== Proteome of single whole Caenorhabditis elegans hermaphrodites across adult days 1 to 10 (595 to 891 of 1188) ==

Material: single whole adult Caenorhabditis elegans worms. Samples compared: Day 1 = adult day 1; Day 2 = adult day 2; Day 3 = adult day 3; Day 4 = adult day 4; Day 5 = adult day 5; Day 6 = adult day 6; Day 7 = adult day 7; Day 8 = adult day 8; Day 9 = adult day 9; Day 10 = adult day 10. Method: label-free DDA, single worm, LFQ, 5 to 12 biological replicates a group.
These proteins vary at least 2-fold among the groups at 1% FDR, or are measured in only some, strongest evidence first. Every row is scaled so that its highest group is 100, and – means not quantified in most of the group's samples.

gene	accession	protein	Day 1	Day 2	Day 3	Day 4	Day 5	Day 6	Day 7	Day 8	Day 9	Day 10
CELE_K07E3.4	Q21284	Formate--tetrahydrofolate ligase	45	65	73	83	100	96	90	84	84	64
larp-1	D5MCN2	La-related protein 1	100	76	63	57	51	53	43	46	61	75
cpn-1	G5EFB5	CPN-1	36	42	55	58	55	69	65	48	77	100
CELE_F55H12.4	P90889	DB domain-containing protein	38	55	85	90	98	100	88	92	87	79
allo-1	Q9U389	Allophagy receptor allo-1	37	47	62	68	95	100	63	66	84	84
T24H10.1	P52652	Putative transcription elongation factor S-II	83	100	85	62	39	40	52	39	45	64
ogdh-2	Q23629	Probable 2-oxoadipate dehydrogenase complex component E1 homolog	35	61	73	86	100	100	94	98	96	76
cth-2	P55216	Putative cystathionine gamma-lyase 2	38	46	82	93	100	100	99	81	74	32
raga-1	Q22743	RAs-related GTP-binding protein A	45	56	70	61	61	67	97	100	91	89
map-2	H1UBK1	Methionine aminopeptidase 2	100	82	57	50	43	45	53	55	57	68
timp-1	Q21267	NTR domain-containing protein	–	–	–	20	42	43	34	40	100	96
srpa-68	Q20822	Signal recognition particle subunit SRP68	100	74	64	65	58	56	61	60	55	50
mrps-22	Q9U3Q0	Mitochondrial Ribosomal Protein, Small	100	92	67	55	41	44	47	46	53	53
nxt-1	Q9U757	NTF2-related export protein	35	78	75	86	77	79	85	83	100	91
sptl-1	P91079	Serine palmitoyltransferase 1	92	86	100	96	72	56	54	53	40	38
F27D4.4	Q93618	Zinc finger CCCH domain-containing protein 15 homolog	100	71	59	46	35	–	–	48	44	42
ragc-1	G5EGB3	RAs-related GTP binding protein C homolog	41	41	37	45	49	57	62	62	100	96
ctps-1	G5EC98	CTP synthase	100	83	70	59	49	49	50	47	47	57
CELE_Y22D7AR.10	Q9BKX4	Toxin	–	–	–	15	88	67	34	–	100	84
CELE_F22B8.7	O45394	MOSC domain-containing protein	–	31	43	48	70	72	90	100	85	41
pah-1	P90925	Phenylalanine-4-hydroxylase	43	76	80	93	100	97	90	84	78	43
mek-2	Q10664	Dual specificity mitogen-activated protein kinase kinase mek-2	54	82	100	67	46	47	50	63	39	51
CELE_T02G5.7	Q22101	Acetyl-CoA C-acetyltransferase	73	86	90	96	97	100	82	77	74	48
cyk-7	P34325	Cytokinesis defective protein 7	32	32	26	24	27	33	–	–	73	100
fbp-1	G5EBJ7	Fructose-bisphosphatase	52	68	88	100	87	88	97	99	73	49
CELE_T03D8.6	Q9XTY7	Gamma-glutamyltransferase	–	33	39	58	69	81	96	98	85	100
hmg-1.1	G5EFV4	HMG box domain-containing protein	65	48	47	42	41	43	52	52	65	100
CELE_K04C2.2	Q21210	DNA polymerase V	100	92	69	65	52	45	44	47	51	73
cysl-2	O45679	Bifunctional L-3-cyanoalanine synthase/cysteine synthase	100	71	61	55	54	49	46	49	34	31
ugt-46	Q10941	Putative UDP-glucuronosyltransferase ugt-46	94	100	98	97	95	73	71	69	61	42
CELE_F55B11.3	O17893	DUF19 domain-containing protein	26	64	72	64	59	58	65	47	100	74
CELE_Y71H2AM.11	Q9BL46	M20_dimer domain-containing protein	100	75	72	60	56	58	50	44	68	55
gars-1	Q10039	Glycine--tRNA ligase	100	87	89	80	77	74	53	48	69	61
dhs-3	A5JYX5	Protein dhs-3	44	49	60	68	90	92	90	81	100	73
exos-1	Q9XXD2	Exosome complex component CSL4 homolog	100	–	36	36	14	–	–	66	42	56
cyn-3	P52011	Peptidyl-prolyl cis-trans isomerase 3	80	64	87	85	100	100	60	47	68	59
mce-1	G5EEG4	Mitochondrial methylmalonyl-CoA epimerase	41	53	66	80	81	90	100	87	83	60
hsp-6	P11141	Heat shock protein hsp-6	100	78	68	60	54	55	53	50	64	61
CELE_K09E2.3	Q21392	DUF1513 domain-containing protein	100	95	84	93	80	78	85	82	61	43
CELE_Y105C5B.5	Q9U315	DUF4440 domain-containing protein	–	39	47	55	80	100	54	43	63	41
arf-1	Q10943	ADP-ribosylation factor 1-like 2	40	46	60	61	100	96	43	32	99	68
srp-6	G5EFH4	SERPIN domain-containing protein	–	40	49	65	83	85	100	94	84	59
hrpr-1	Q9NLD1	Heterogeneous nuclear RibonucleoProtein (HnRNP) R homolog	100	89	67	59	50	48	55	57	61	79
gst-28	Q9NAB2	Glutathione S-Transferase	96	95	100	73	77	73	74	64	45	37
CELE_W05B5.1	F5GUG6	Uncharacterized protein	50	45	40	39	64	64	50	37	100	77
let-70	P35129	Ubiquitin-conjugating enzyme E2 2	58	–	69	66	96	100	45	–	35	35
ifp-1	Q09501	Intermediate filament protein ifp-1	100	62	45	46	45	38	60	54	44	66
ant-1.3	G5EFW8	ADP/ATP translocase	–	–	–	12	–	–	–	24	100	85
CELE_F54D5.4	Q20770	DUF19 domain-containing protein	33	38	72	99	89	100	39	67	56	50
pygl-1	Q86NC1	Alpha-1,4 glucan phosphorylase	63	77	89	98	98	100	90	76	86	44
spcs-3	P34525	Signal peptidase complex subunit 3	53	49	51	50	70	69	63	50	100	83
twf-2	Q20173	TWinFilin actin binding protein homolog	60	46	41	51	83	87	70	70	100	89
vps-4	Q9BL83	Vesicle-fusing ATPase	46	64	69	74	100	95	90	76	89	80
CELE_H34I24.2	O76672	CUB domain-containing protein	22	–	–	–	33	24	23	30	65	100
him-4	A0A4V0IK01	EGF-like domain-containing protein	42	58	69	75	81	82	100	99	98	100
ttr-30	Q22341	TransThyretin-Related family domain	–	–	24	41	47	63	93	95	85	100
CELE_D1022.4	Q18926	DLH domain-containing protein	36	–	65	70	66	87	100	–	63	–
exl-1	O45405	Chloride intracellular channel exl-1	–	31	46	53	54	53	63	74	96	100
ssp-35	Q20815	MSP domain-containing protein	25	16	12	–	–	–	–	27	45	100
mrpl-15	Q9BPN6	39S ribosomal protein L15, mitochondrial	100	83	77	59	42	53	52	43	51	58
icd-1	Q18885	Transcription factor BTF3 homolog	100	70	70	54	77	76	40	41	67	57
lys-1	O62415	Lysozyme-like protein 1	100	90	88	44	46	50	46	44	57	76
pvf-1	Q9N413	PDGF_2 domain-containing protein	–	24	–	–	42	42	57	89	81	100
spt-16	Q9N5R9	FACT complex subunit spt-16	44	45	37	29	31	32	40	56	60	100
lys-8	Q09975	LYSozyme	71	100	85	77	57	52	53	31	39	64
mrps-28	Q9XWP0	Mitochondrial Ribosomal Protein, Small	100	66	71	52	40	37	48	–	–	–
ZK512.7	P34645	Uncharacterized protein ZK512.7	68	100	45	41	40	43	63	69	60	84
nlp-26	Q9XWN4	Neuropeptide-Like Protein	25	46	93	100	–	–	–	–	–	–
gta-1	Q21217	Probable 4-aminobutyrate aminotransferase, mitochondrial	49	70	88	100	95	94	89	88	78	62
nex-2	Q27512	Annexin	–	35	49	51	73	63	80	100	91	86
got-2.2	Q17994	Aspartate aminotransferase	73	93	99	99	99	100	75	68	68	48
C14B9.2	P34329	Probable protein disulfide-isomerase A4	100	59	73	65	55	56	58	56	39	47
hprt-1	Q9NF11	Hypoxanthine phosphoribosyltransferase	66	74	91	100	97	97	79	64	78	46
pcca-1	Q19842	Propionyl-CoA carboxylase alpha chain, mitochondrial	49	61	83	89	95	100	83	72	87	55
cytb-5.1	Q93315	Cytochrome b5 heme-binding domain-containing protein	42	53	47	47	79	100	34	35	51	31
arf-3	G5EFK4	ADP-Ribosylation Factor homolog	63	60	74	76	100	97	62	46	88	73
spl-1	Q9Y194	Sphingosine-1-phosphate lyase	63	93	99	99	100	87	79	83	69	48
nlp-40	Q9N4D8	Neuropeptide-like peptides nlp-40	39	55	61	69	87	88	84	100	83	81
CELE_W04C9.4	Q9TZE4	Uncharacterized protein	100	70	43	–	48	31	53	–	35	60
mag-1	P49029	Protein mago nashi homolog	100	87	66	59	43	48	55	51	59	77
CELE_R148.3	H2KZA5	DUF2846 domain-containing protein	–	31	40	55	67	59	72	75	72	100
cdr-6	G5EET3	CaDmium Responsive	63	80	88	86	99	100	95	79	71	41
gsp-4	P91420	Serine/threonine-protein phosphatase PP1-delta	82	37	26	26	–	–	–	25	100	89
CELE_E01G4.6	G5EDV0	CPG4 domain-containing protein	100	31	20	–	–	–	–	–	–	–
cyn-6	P52014	Peptidyl-prolyl cis-trans isomerase 6	100	73	40	44	66	78	49	–	30	26
dhs-14	Q9N5G3	DeHydrogenases, Short chain	40	48	54	67	80	95	77	100	69	42
rps-24	Q1XFY9	40S ribosomal protein S24	100	44	58	58	50	45	35	31	40	37
comt-3	Q965W3	Catechol-O-MethylTransferase family	–	47	67	86	100	90	96	89	78	56
cdd-1	Q22922	Cytidine deaminase	100	80	65	72	65	59	50	43	–	–
C07A12.7	Q95QX5	GAT domain-containing protein	44	52	59	62	83	93	91	100	84	76
mct-3	Q93896	MFS domain-containing protein	60	100	99	100	81	72	72	46	52	45
hsp-16.1/hsp-16.2	P34696	Heat shock protein Hsp-16.1/Hsp-16.11	–	54	25	20	–	16	21	21	40	100
gfi-1	Q94246	GEI-4 (Four) Interacting protein	100	88	68	70	64	56	59	56	47	47
CELE_R06C1.4	O62337	RRM domain-containing protein	86	41	55	66	91	100	34	25	–	35
Y51H4A.7	Q9NAE2	Probable urocanate hydratase	46	91	100	96	90	86	86	78	63	46
CELE_F54D5.12	G5EE46	FAD-binding PCMH-type domain-containing protein	58	100	97	95	88	75	66	81	65	43
gcp-2.1	P91406	Glutamate carboxypeptidase 2 homolog	46	36	49	56	43	70	83	89	76	100
dhs-22	Q9XVS9	DeHydrogenases, Short chain	43	46	62	72	91	100	86	77	66	61
nasp-2	O17687	SHNi-TPR domain-containing protein	27	97	100	60	44	29	47	24	35	33
ttr-33	Q8I7H9	Transthyretin-like protein 33	–	–	–	–	35	50	100	63	67	73
Y92H12BR.3	Q9BPN8	Uncharacterized protein Y92H12BR.3	48	66	69	69	81	84	93	92	100	100
CELE_K11D12.13	Q4R127	BPTI/Kunitz inhibitor domain-containing protein	18	51	34	32	45	51	87	66	84	100
cgp-1	Q18905	GTP-binding protein cgp-1	42	51	67	71	74	76	79	88	100	90
ugt-22	Q9U3Q6	UDP-glucuronosyltransferase	40	42	62	76	74	67	95	100	81	48
CELE_M106.3	Q0G839	15-oxoprostaglandin 13-reductase	44	50	74	81	84	85	90	100	62	54
CELE_F08D12.7	P91230	T20D4.11-like domain-containing protein	–	34	28	31	39	48	46	65	74	100
tin-13	O45319	Mitochondrial import inner membrane translocase subunit tim-13	75	84	100	80	76	76	46	38	70	66
C18H9.6	Q09238	Uncharacterized protein C18H9.6	34	53	52	78	98	100	–	–	–	–
tin-44	O02161	Probable mitochondrial import inner membrane translocase subunit tin-44	100	73	55	52	51	51	47	51	54	52
vha-6	G5EGP4	V-type proton ATPase 116 kDa subunit a 3	61	79	85	100	92	95	76	49	51	40
cnc-6	Q9N3V6	CaeNaCin (Caenorhabditis bacteriocin)	–	–	–	–	18	32	71	86	90	100
CELE_F46G10.1	Q20476	BTB domain-containing protein	65	93	100	93	71	60	61	61	50	53
nmy-2	G5EBY3	Non-muscle MYosin	46	60	65	62	69	70	69	86	81	100
lec-11	Q94215	Galectin	–	–	35	39	54	70	97	87	92	100
ndua-12	Q9N2W7	Probable NADH dehydrogenase [ubiquinone] 1 alpha subcomplex subunit 12	100	96	87	75	65	62	71	66	55	47
B0238.11	O16487	HMG box domain-containing protein	44	51	45	53	30	29	38	31	47	100
arx-1	Q9N4I0	Actin-related protein 3	49	47	55	65	71	77	100	78	78	75
bckd-1b	Q93619	Transket_pyr domain-containing protein	40	62	66	70	99	100	65	45	77	60
ost-1	P34714	SPARC	100	53	31	36	35	35	47	49	40	44
C01B10.6	V6CLC8	EGF-like domain-containing protein	42	–	–	–	27	24	39	73	74	100
dhs-25	Q19246	DeHydrogenases, Short chain	78	90	88	100	83	82	69	71	54	40
pas-7	Q09583	Proteasome subunit alpha type-3	100	84	77	67	67	79	53	45	64	76
cyn-7	P52015	Peptidyl-prolyl cis-trans isomerase 7	55	63	74	69	82	86	54	39	100	89
trap-4	Q9U238	Signal sequence receptor subunit delta	100	75	63	59	74	62	47	40	58	40
pdi-6	Q11067	Protein disulfide-isomerase A6 homolog	100	67	65	71	79	72	70	66	66	47
far-2	P34383	Fatty-acid and retinol-binding protein 2	14	22	47	57	58	54	59	100	53	84
Y54E10A.10	Q9N3F0	Ribosome production factor 2 homolog	100	84	58	56	46	44	47	46	54	61
spp-15	Q9BIC4	Saposin B-type domain-containing protein	–	–	39	50	77	100	80	60	98	81
acs-11	Q20264	Fatty Acid CoA Synthetase family	35	46	62	66	73	74	94	100	78	72
tomm-22	O17287	Mitochondrial import receptor subunit TOM22 homolog	80	70	78	67	96	100	51	36	70	59
lpd-7	Q95Y89	Pescadillo homolog	100	74	63	63	56	54	48	57	61	74
mct-2	Q9UAT3	MFS domain-containing protein	–	30	41	38	49	48	59	70	61	100
snr-4	Q18786	Probable small nuclear ribonucleoprotein Sm D2	66	94	100	80	49	44	60	59	73	97
hrpk-1	P91277	Heterogeneous nuclear ribonucleoprotein K homolog	100	91	70	60	52	49	54	57	55	79
B0395.3	Q17499	Carn_acyltransf domain-containing protein	47	73	94	100	87	88	93	100	77	55
CELE_ZK829.7	Q23624	PKS_ER domain-containing protein	44	62	57	61	100	99	66	70	83	63
icd-2	Q86S66	Nascent polypeptide-associated complex subunit alpha	100	70	67	62	59	59	48	49	58	60
rsp-2	Q23120	Probable splicing factor, arginine/serine-rich 2	100	78	64	62	50	49	64	71	67	79
mrpl-12	O18180	Mitochondrial Ribosomal Protein, Large	100	80	68	57	45	50	63	61	67	74
T19H12.2	O01615	Acidic leucine-rich nuclear phosphoprotein 32-related protein 2	34	56	100	67	54	40	49	36	81	90
CELE_H29C22.1	A2V8C8	NTF2-like domain-containing protein	–	–	–	–	41	41	16	–	100	69
spr-2	Q18240	Suppressor of presenilin-2	–	–	–	–	40	44	–	65	100	81
tag-10	A0A131MBC3	DPPIV_N domain-containing protein	–	–	–	–	20	24	20	–	26	100
mrpl-37	O18199	Mitochondrial Ribosomal Protein, Large	100	95	74	59	44	49	44	55	52	59
serr-1	Q93968	L-serine ammonia-lyase	92	91	90	100	76	71	81	63	59	43
CELE_Y56A3A.19	Q9U241	Acyl carrier protein	27	28	25	34	68	56	–	–	100	60
dnj-20	Q8MPX3	DnaJ homolog dnj-20	86	78	100	95	82	58	66	71	44	46
ppm-2	P49596	Probable protein phosphatase 2C T23F11.1	49	67	82	86	87	91	100	78	90	69
C06E1.9	P34304	Uncharacterized protein C06E1.9	–	–	41	42	64	69	66	67	100	62
unc-32	P30628	V-type proton ATPase 116 kDa subunit a 1	73	47	58	59	68	74	90	100	92	87
hda-5	Q8I4I9	Hist_deacetyl domain-containing protein	–	–	39	62	71	79	100	90	63	35
CELE_ZK180.6	Q23447	Prion-like-(Q/N-rich)-domain-bearing protein	100	–	–	38	32	35	–	–	31	–
cat-4	Q19980	GTP cyclohydrolase 1	73	70	70	76	100	79	47	63	36	29
cah-4	Q8WQD8	Alpha-carbonic anhydrase domain-containing protein	100	97	72	63	51	51	58	64	44	62
acly-1	P53585	Probable ATP-citrate synthase	82	88	89	92	100	98	86	80	70	49
CELE_F21C10.10	Q19660	3-hydroxyacyl-CoA dehydrogenase NAD binding domain-containing protein	34	47	92	100	86	60	33	46	44	56
snr-2	P91918	Probable small nuclear ribonucleoprotein-associated protein B	85	100	94	85	55	43	53	61	63	84
F25B5.6	Q09509	Putative folylpolyglutamate synthase	100	93	82	75	65	61	65	69	52	40
anp-1	Q1HB04	Aminopeptidase	44	51	52	63	68	74	76	85	91	100
immt-2	Q9XXN2	MICOS complex subunit MIC60-2	93	73	48	41	32	42	47	60	76	100
dlat-2	O45279	2-oxoacid_dh domain-containing protein	100	79	75	75	54	56	69	56	50	44
lys-2	O62416	Lysozyme-like protein 2	–	100	64	46	41	48	30	27	–	–
cbd-1	O45599	Chitin-binding domain protein cbd-1	38	86	100	71	50	27	35	32	30	29
cyc-1	Q18853	Cytochrome c domain-containing protein	41	38	59	100	85	60	27	21	53	78
tin-10	Q9Y0V6	Mitochondrial import inner membrane translocase subunit Tim10	100	94	91	81	65	65	70	34	63	87
CELE_Y46E12BL.2	Q965N8	NUC173 domain-containing protein	100	72	64	68	54	48	50	57	44	60
trap-1	Q95XT5	Signal sequence receptor subunit alpha	100	81	61	60	61	56	46	49	47	48
C37A5.3	D3YT89	FIP (Fungus-Induced Protein) Related	–	–	–	–	24	40	73	–	99	100
pfas-1	Q19311	Probable phosphoribosylformylglycinamidine synthase	43	53	57	64	68	79	90	100	91	73
cdc-42	Q05062	Cell division control protein 42 homolog	51	46	67	63	69	70	77	100	90	80
sbds-1	Q23202	Ribosome maturation protein SBDS	45	77	92	83	99	83	92	100	81	72
ssp-34	Q23246	Sperm-specific class P protein 34	98	38	22	26	–	20	–	–	92	100
ucr-2.3	Q9TZ33	Peptidase_M16 domain-containing protein	73	100	78	58	56	66	34	44	51	79
htz-1	Q27511	Histone H2A.V	100	69	64	57	51	43	64	87	70	98
sec-61.b	Q95XS2	Protein transport protein Sec61 subunit beta	100	38	–	–	42	54	48	38	17	28
nifk-1	Q22135	RRM domain-containing protein	87	85	80	81	62	51	46	49	66	100
CELE_Y18D10A.11	Q9XW20	Dynein regulatory complex subunit 4	100	93	93	73	65	60	51	44	31	44
sax-7	Q4PIU9	Fibronectin type-III domain-containing protein	48	54	66	76	68	71	90	98	74	100
clec-63	O45444	C-type LECtin	57	32	71	83	86	84	100	43	28	46
CELE_F18A1.7	Q19536	CPG4 domain-containing protein	–	24	100	75	39	23	36	–	33	53
tomm-20	Q19766	Mitochondrial import receptor subunit TOM20 homolog	100	97	86	70	56	47	56	58	50	72
cyn-5	P52013	Peptidyl-prolyl cis-trans isomerase 5	100	73	64	69	64	65	62	66	54	47
rplp-1	P91913	Large ribosomal subunit protein P1	100	57	49	45	44	45	31	36	39	40
C05C8.1	A6PVA5	ATP synthase subunit s, mitochondrial	43	77	100	92	78	82	94	90	71	71
lbp-9	Q965W1	Fatty acid-binding protein homolog 9	50	51	48	54	72	100	42	42	82	90
mct-6	O17328	MFS domain-containing protein	86	100	97	89	59	50	50	49	48	48
T25B9.9	Q17761	6-phosphogluconate dehydrogenase, decarboxylating	63	74	95	100	88	80	91	82	82	49
cdc-48.2	P54812	Transitional endoplasmic reticulum ATPase homolog 2	100	82	68	62	62	66	55	46	62	68
phat-4	O16424	PHAryngeal gland Toxin-related	100	59	57	–	40	47	–	–	–	–
ifa-4	P90900	Intermediate filament protein ifa-4	47	57	58	64	65	67	85	88	77	100
ebp-1	Q9GRZ1	Microtubule End Binding Protein	44	57	58	61	68	75	87	100	75	77
prp-21	G5ECL3	Pre-RNA processing 21	100	94	76	59	46	49	–	54	54	67
ile-1	G5EDE8	ERGIC-53-like protein	100	60	71	63	45	47	70	73	59	69
dylt-1	Q19416	DYnein Light chain (Tctex type)	–	100	32	–	76	58	–	–	26	28
hint-3	Q18227	HIT domain-containing protein	28	–	–	–	87	100	–	–	–	–
dhs-9	Q9N538	DeHydrogenases, Short chain	45	58	64	64	86	100	74	63	90	73
C14C10.5	N1NTN5	Proteasome activator complex subunit 4	50	76	82	82	76	79	91	100	67	87
CELE_Y105C5B.15	A0A078BQP7	Purple acid phosphatase	–	36	81	100	85	74	33	–	–	–
CELE_ZK1098.11	G5EE42	N-acetyltransferase domain-containing protein 1	39	58	66	78	75	76	100	–	77	96
akt-1	Q17941	Serine/threonine-protein kinase akt-1	–	–	40	34	59	53	59	53	100	94
unc-87	P37806	Protein unc-87	48	68	94	100	82	81	82	75	89	76
aly-3	Q21559	FoP_duplication domain-containing protein	100	67	49	44	35	38	46	–	47	64
trx-4	Q9TXY8	Thioredoxin	41	34	42	61	88	100	73	75	72	95
B0272.4	P41942	Uncharacterized protein B0272.4	–	–	49	–	36	38	95	100	89	89
CELE_F36A2.9	P90862	Lipase_GDSL domain-containing protein	–	–	–	44	100	69	78	–	91	74
ZK1307.1	Q09359	Uncharacterized protein ZK1307.1	88	68	75	80	86	75	100	92	54	45
ugt-25	P91039	UDP-glucuronosyltransferase	–	–	26	43	56	68	79	100	45	28
famh-136	P30629	FAM161 homolog famh-136	100	98	65	62	48	60	50	58	65	76
cdc-37	O02108	Probable Hsp90 co-chaperone cdc37	64	44	52	49	57	61	48	52	92	100
tba-4	G5EDD4	Tubulin alpha chain	98	82	92	92	93	94	94	100	78	45
CELE_W04B5.3	H2KZL1	Galectin domain-containing protein	49	54	60	56	78	87	86	89	100	86
ZK512.4	P34642	Signal recognition particle 9 kDa protein	76	65	39	41	–	57	–	–	86	100
4D656	G5EBI0	Endoplasmic reticulum transmembrane protein	28	40	93	100	78	56	74	67	69	83
cra-1	Q21986	N-terminal acetyltransferase B complex subunit NAA25 homolog	100	71	59	55	51	43	49	52	54	67
fkb-2	Q9U2Q8	Peptidylprolyl isomerase	100	78	67	63	70	73	53	48	67	75
msd-2	G5EEJ7	MSP domain-containing protein	100	60	16	32	25	28	23	31	59	81
CELE_H14E04.2	H2L0A4	Winged helix-turn-helix domain-containing protein	57	36	41	43	50	48	56	66	74	100
clec-41	P90732	C-type LECtin	28	38	44	76	100	76	91	–	40	58
his-1	P62784	Histone H4	100	62	57	51	50	49	52	65	62	80
asg-1	P90921	Probable ATP synthase subunit g 1, mitochondrial	100	82	62	49	38	60	55	60	65	90
sec-61.G	Q19967	Protein transport protein Sec61 subunit gamma	100	73	–	–	25	–	–	–	–	–
aman-1	Q20829	Alpha-mannosidase	45	49	57	62	79	74	72	87	100	86
mlc-7	Q69Z12	Myosin Light Chain	39	40	77	80	69	65	71	44	100	97
ppm-1.G	P49595	Protein phosphatase ppm-1.G	46	42	55	51	51	51	68	69	82	100
C34H4.1	O45144	Amine oxidase	37	34	43	47	65	100	65	53	83	56
mpst-3	Q9XTW9	Sulfurtransferase	–	40	35	47	77	100	41	–	40	–
hmg-3	O01683	FACT complex subunit ssrp1-B	–	51	45	38	47	42	62	69	66	100
C10G8.4	Q94162	TIL domain-containing protein	–	24	22	24	87	–	100	–	66	87
pinn-4	Q9NAF9	Peptidyl-prolyl cis-trans isomerase	30	25	33	26	22	35	50	38	57	100
pcn-1	O02115	Proliferating cell nuclear antigen	58	85	100	65	54	45	51	34	58	62
CELE_Y39B6A.1	Q9NES7	Histidine-rich glycoprotein-like	31	59	42	55	55	51	90	100	90	76
C17F4.7	Q9BKP8	MD-2-related lipid-recognition domain-containing protein	21	23	48	74	100	71	36	42	54	82
snr-6	Q9XTU6	Probable small nuclear ribonucleoprotein E	63	92	87	86	69	73	37	36	80	100
uggt-1	Q9GPA0	UDP-Glucose Glycoprotein glucosylTransferase	100	83	86	77	81	76	71	70	58	49
CELE_T21H3.1	H2KZV5	Lipase_3 domain-containing protein	40	58	56	64	55	68	100	96	72	93
csq-1	Q20203	Calsequestrin	43	77	65	76	100	73	56	39	73	50
hpo-6	Q95Y17	CUB_2 domain-containing protein	–	32	55	61	–	100	95	77	81	85
CELE_Y69A2AL.2	Q3V5J7	Phospholipase A2	–	–	–	–	18	19	26	38	40	100
ftn-2	Q9TYS3	Ferritin	100	39	34	34	54	48	58	91	92	73
far-1	P34382	Fatty-acid and retinol-binding protein 1	29	23	53	71	100	76	65	99	54	68
tba-7	O18154	Tubulin alpha chain	33	51	99	100	87	75	63	57	75	57
ugt-12	O01614	Glucuronosyltransferase	40	42	44	61	81	100	75	66	59	40
CELE_K02F3.9	Q21151	DUF148 domain-containing protein	33	40	68	87	96	90	70	54	100	82
F10G2.1	Q22957	UPF0376 protein F10G2.1	–	42	33	44	86	87	84	81	91	100
spcs-2	Q9XWW1	Signal peptidase complex subunit 2	49	47	49	55	56	64	76	100	76	80
idh-2	O17643	Isocitrate dehydrogenase	87	100	82	83	70	65	73	74	64	50
iff-1	P34563	Eukaryotic translation initiation factor 5A-1	41	52	96	98	100	80	56	43	77	73
hil-4	O17536	Histone H1.4	–	42	–	–	21	25	23	–	66	100
let-711	Q20937	CCR4-NOT transcription complex subunit let-711	92	100	92	82	67	64	46	76	69	81
C26B9.5	Q18198	Serine protease K12H4.7	100	99	62	58	47	53	65	52	–	52
col-124	Q9NAR3	Col_cuticle_N domain-containing protein	100	62	22	–	–	–	–	–	–	–
rpb-8	Q19826	Probable DNA-directed RNA polymerases I, II, and III subunit RPABC3	79	74	65	57	48	45	41	52	66	100
C27B7.5	Q18244	CCHC-type domain-containing protein	53	65	56	51	40	38	55	68	50	100
let-2	P17140	Collagen alpha-2(IV) chain	51	42	44	57	63	54	69	79	63	100
pgp-2	A0A0K3AWK1	p-GlycoProtein related	46	52	60	67	69	70	75	100	70	98
kin-1	P21137	cAMP-dependent protein kinase catalytic subunit	53	26	46	56	81	100	77	43	81	61
Y75B8A.31	Q9XW78	FAM172 family protein homolog Y75B8A.31	–	100	80	77	65	67	42	41	42	51
wrk-1	H2KZN8	Wrapper/Rega-1/Klingon homolog	85	75	72	92	67	73	91	100	50	51
tfg-1	Q9U1W1	Protein tfg-1	100	69	58	54	61	63	53	45	48	52
cyn-13	Q9U2S6	Peptidyl-prolyl cis-trans isomerase E	45	71	78	73	73	91	98	85	96	100
haf-4	V6CLE7	HAlF transporter (PGP related)	100	66	64	65	57	62	62	93	59	42
F44E2.8	P34438	Uncharacterized protein F44E2.8	52	80	57	48	49	41	44	59	57	100
hoe-1	O44476	Zinc phosphodiesterase ELAC protein 2 homolog	56	52	41	55	91	87	55	81	82	100
cal-5	Q18136	CALmodulin related genes	–	–	57	61	100	59	35	–	84	86
msp-77	Q9TVW5	Major sperm protein 77/79	–	34	36	33	32	–	–	–	100	77
C27A7.5	A5Z2U6	Asparaginase	44	52	58	61	80	82	95	100	71	51
CELE_F35F10.5	Q9GYU3	DUF19 domain-containing protein	33	54	81	95	71	68	100	60	66	54
ntl-9	Q18224	CCR4-NOT transcription complex subunit 9	100	86	84	66	50	50	57	56	50	68
F09E5.8	P52057	Pyridoxal phosphate homeostasis protein	100	64	64	50	48	52	51	54	46	43
acox-3	Q20992	Acyl-coenzyme A oxidase acox-3	–	47	47	50	67	70	59	79	100	89
CELE_F49E2.2	Q20621	SH3 domain-containing protein	32	55	63	59	53	63	100	86	70	67
gly-8	O45293	Probable N-acetylgalactosaminyltransferase 8	100	72	62	61	71	63	59	59	58	41
pfd-3	O18054	Probable prefoldin subunit 3	58	100	69	46	61	44	32	25	56	47
clec-222	O62024	C-type LECtin	–	–	38	39	52	54	77	60	100	94
tbca-1	Q95XR1	Tubulin-specific chaperone A	42	73	79	73	76	76	78	97	89	100
C45G9.5	Q09278	Uncharacterized protein C45G9.5	100	73	67	65	82	82	49	37	65	53
ttr-42	A2V8C3	TransThyretin-Related family domain	–	48	48	46	–	–	75	–	100	87
C39B5.5	C2BR91	Cystatin	100	40	29	–	–	–	–	–	–	–
hsp-75	Q2L6Y6	HATPase_c domain-containing protein	100	56	54	53	44	47	59	52	47	54
hip-1	G5EE04	TPR_REGION domain-containing protein	80	79	57	50	57	57	65	77	78	100
col-143	O17038	Col_cuticle_N domain-containing protein	–	38	97	97	100	75	75	73	46	73
snu-13	Q21568	Small nuclear ribonucleoprotein associated homolog 13	100	87	82	80	68	57	57	48	75	84
fubl-2	Q7Z145	K Homology domain-containing protein	99	65	69	79	53	49	86	98	91	100
CELE_F54E2.1	Q9TXK1	CUB_2 domain-containing protein	50	43	50	60	66	77	100	80	67	66
hsp-12.2	P34328	Heat shock protein Hsp-12.2	100	68	51	63	57	61	68	62	40	55
CELE_W08F4.3	O02109	Sigma 1-type opioid receptor	52	45	95	79	100	90	69	65	89	81
clec-47	O18076	C-type lectin domain-containing protein	80	100	69	44	39	32	–	–	–	–
ned-8	Q93725	Ubiquitin-like protein NEDD8	34	40	59	61	89	99	56	73	100	76
C32E8.9	P91130	Ethylmalonyl-CoA decarboxylase	44	68	77	82	90	90	83	100	73	69
hxk-3	Q9N4A5	Phosphotransferase	–	41	58	68	82	82	74	61	100	94
CELE_Y54E10BR.4	Q9N3D3	RNA-binding protein NOB1	68	67	68	69	98	100	56	36	63	51
CELE_M02H5.8	A0A0K3AVS5	30S ribosomal protein S15	58	59	72	96	100	81	40	40	53	33
CELE_F10E7.5	Q19302	Ribosome assembly factor mrt4	100	87	72	67	55	45	60	52	54	74
CELE_R05H5.3	Q21763	Thioredoxin domain-containing protein	94	100	73	56	50	53	59	50	47	56
cox-6c	O76367	COX6C domain-containing protein	43	65	96	100	57	52	62	50	63	56
CELE_D2092.4	P91194	Thioredoxin domain-containing protein	59	53	49	49	80	100	56	42	100	51
CELE_F08F3.4	Q22945	Epimerase domain-containing protein	100	48	27	–	–	–	–	–	–	–